## Phospholipid and sphingolipid species across subcutaneous and visceral white adipose tissue of lean and obese humans

Pooled human abdominal subcutaneous and visceral adipose tissue from lean donors (BMI under 25) and severely obese donors (BMI over 40) was extracted with the Folch method. The bulk triacylglycerol was largely removed by ethanol/hexane partitioning so that minor membrane and signalling lipids could be measured. The extracts were analysed by C18 reversed-phase LC-MS with semi-absolute quantification against spiked internal standards. The species include glycerophospholipids, plasmalogens (ether-linked phospholipids), diacylglycerols, sphingomyelins, ceramides and glycosylceramides.

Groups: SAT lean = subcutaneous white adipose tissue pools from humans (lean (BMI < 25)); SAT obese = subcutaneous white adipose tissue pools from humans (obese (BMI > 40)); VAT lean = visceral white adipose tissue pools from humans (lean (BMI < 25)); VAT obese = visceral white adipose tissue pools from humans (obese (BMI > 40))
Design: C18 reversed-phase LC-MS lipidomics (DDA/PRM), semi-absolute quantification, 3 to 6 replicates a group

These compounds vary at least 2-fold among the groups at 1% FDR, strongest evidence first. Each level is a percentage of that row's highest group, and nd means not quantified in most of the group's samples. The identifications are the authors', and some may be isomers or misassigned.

SM 41:0;O2	SAT lean = 100, SAT obese = 3, VAT lean = 57, VAT obese = 10
Cer 18:2;O2/18:0	SAT lean = 14, SAT obese = 74, VAT lean = 33, VAT obese = 100
PE P-20:0_22:5	SAT lean = 77, SAT obese = 11, VAT lean = 100, VAT obese = 51
Cer 18:2;O2/23:1	SAT lean = 13, SAT obese = 57, VAT lean = 30, VAT obese = 100
Cer 18:2;O2/22:0	SAT lean = 16, SAT obese = 77, VAT lean = 37, VAT obese = 100
Cer 18:2;O2/24:2	SAT lean = 16, SAT obese = 54, VAT lean = 22, VAT obese = 100
PE P-17:0_18:2	SAT lean = 43, SAT obese = 12, VAT lean = 100, VAT obese = 51
PE P-18:1_17:1	SAT lean = 32, SAT obese = 10, VAT lean = 100, VAT obese = 43
PC P-18:2_20:5	SAT lean = 18, SAT obese = 100, VAT lean = 15, VAT obese = 21
PC P-16:1_20:4	SAT lean = 33, SAT obese = 100, VAT lean = 18, VAT obese = 25
Cer 18:2;O2/14:0	SAT lean = 19, SAT obese = 96, VAT lean = 34, VAT obese = 100
Cer 18:2;O2/20:0	SAT lean = 19, SAT obese = 60, VAT lean = 42, VAT obese = 100
Cer 18:2;O2/23:0	SAT lean = 19, SAT obese = 62, VAT lean = 39, VAT obese = 100
Cer 18:2;O2/15:0	SAT lean = 21, SAT obese = 73, VAT lean = 20, VAT obese = 100
PE P-18:0_18:2	SAT lean = 66, SAT obese = 19, VAT lean = 100, VAT obese = 61
Cer 42:3;O2	SAT lean = 24, SAT obese = 69, VAT lean = 33, VAT obese = 100
Cer 40:3;O2	SAT lean = 23, SAT obese = 67, VAT lean = 23, VAT obese = 100
PE P-18:1_18:2	SAT lean = 87, SAT obese = 21, VAT lean = 100, VAT obese = 69
Cer 18:2;O2/16:0	SAT lean = 26, SAT obese = 85, VAT lean = 32, VAT obese = 100
DG 18:1_22:1	SAT lean = 93, SAT obese = 16, VAT lean = 100, VAT obese = 30
PE P-16:0_18:2	SAT lean = 53, SAT obese = 20, VAT lean = 100, VAT obese = 61
Hex2Cer 18:1;O2/24:1	SAT lean = 18, SAT obese = 31, VAT lean = 100, VAT obese = 98
PE O-18:0_18:1	SAT lean = 29, SAT obese = 15, VAT lean = 100, VAT obese = 53
LPE 18:2	SAT lean = 62, SAT obese = 22, VAT lean = 100, VAT obese = 69
Cer 16:1;O2/24:1	SAT lean = 27, SAT obese = 58, VAT lean = 38, VAT obese = 100
Cer 35:1;O2	SAT lean = 25, SAT obese = 51, VAT lean = 39, VAT obese = 100
PE P-16:0_18:3	SAT lean = 38, SAT obese = 21, VAT lean = 100, VAT obese = 67
Hex2Cer 18:1;O2/24:2	SAT lean = 21, SAT obese = 34, VAT lean = 100, VAT obese = 77
DG 16:1_20:5	SAT lean = 23, SAT obese = 100, VAT lean = 36, VAT obese = 94
PE P-16:1_18:2	SAT lean = 28, SAT obese = 27, VAT lean = 100, VAT obese = 68
SM 38:0;O2	SAT lean = 92, SAT obese = 26, VAT lean = 100, VAT obese = 35
Cer 18:2;O2/24:0	SAT lean = 34, SAT obese = 80, VAT lean = 51, VAT obese = 100
SM 40:0;O2	SAT lean = 100, SAT obese = 27, VAT lean = 84, VAT obese = 33
Cer 39:1;O2	SAT lean = 30, SAT obese = 57, VAT lean = 64, VAT obese = 100
PC P-16:0_20:5	SAT lean = 42, SAT obese = 100, VAT lean = 38, VAT obese = 49
PE 18:1_20:1	SAT lean = 100, SAT obese = 28, VAT lean = 96, VAT obese = 76
Hex2Cer 18:1;O2/24:0	SAT lean = 30, SAT obese = 34, VAT lean = 90, VAT obese = 100
Cer 36:1;O2	SAT lean = 31, SAT obese = 59, VAT lean = 61, VAT obese = 100
PC P-16:0_22:6	SAT lean = 38, SAT obese = 100, VAT lean = 37, VAT obese = 42
Hex2Cer 18:1;O2/20:0	SAT lean = 29, SAT obese = 43, VAT lean = 78, VAT obese = 100
Cer 16:1;O2/22:0 or Cer 18:1;O2/20:0	SAT lean = 31, SAT obese = 56, VAT lean = 67, VAT obese = 100
Cer 18:2;O2/25:1	SAT lean = 30, SAT obese = 64, VAT lean = 36, VAT obese = 100
Hex2Cer 18:1;O2/23:0	SAT lean = 34, SAT obese = 54, VAT lean = 100, VAT obese = 97
PE 18:1_20:5	SAT lean = 52, SAT obese = 31, VAT lean = 100, VAT obese = 86
Cer 17:1;O2/24:1	SAT lean = 33, SAT obese = 51, VAT lean = 53, VAT obese = 100
PC 20:1_20:4	SAT lean = 94, SAT obese = 34, VAT lean = 100, VAT obese = 48
PC 36:4	SAT lean = 62, SAT obese = 37, VAT lean = 100, VAT obese = 68
PE 20:0_20:4	SAT lean = 88, SAT obese = 35, VAT lean = 100, VAT obese = 62
PE 18:1_20:3	SAT lean = 66, SAT obese = 38, VAT lean = 100, VAT obese = 65
PC P-16:0_20:4	SAT lean = 54, SAT obese = 100, VAT lean = 38, VAT obese = 44
PE 16:1_18:1	SAT lean = 78, SAT obese = 41, VAT lean = 62, VAT obese = 100
Cer 32:1;O2	SAT lean = 44, SAT obese = 72, VAT lean = 54, VAT obese = 100

Many ceramides with a sphingadiene (18:2;O2) backbone are highest in the obese pools, most of all in visceral fat, and lowest in lean subcutaneous fat. Ethanolamine plasmalogens (PE P-) peak in lean visceral tissue and are lowest in obese subcutaneous tissue. Dihexosylceramides are higher in both visceral pools than in the subcutaneous ones, while arachidonate- and EPA-containing choline plasmalogens peak in obese subcutaneous fat. Each group is a pool of donors (only five lean donors in all), so the replicates are repeat analyses of the same pooled tissue, not separate individuals.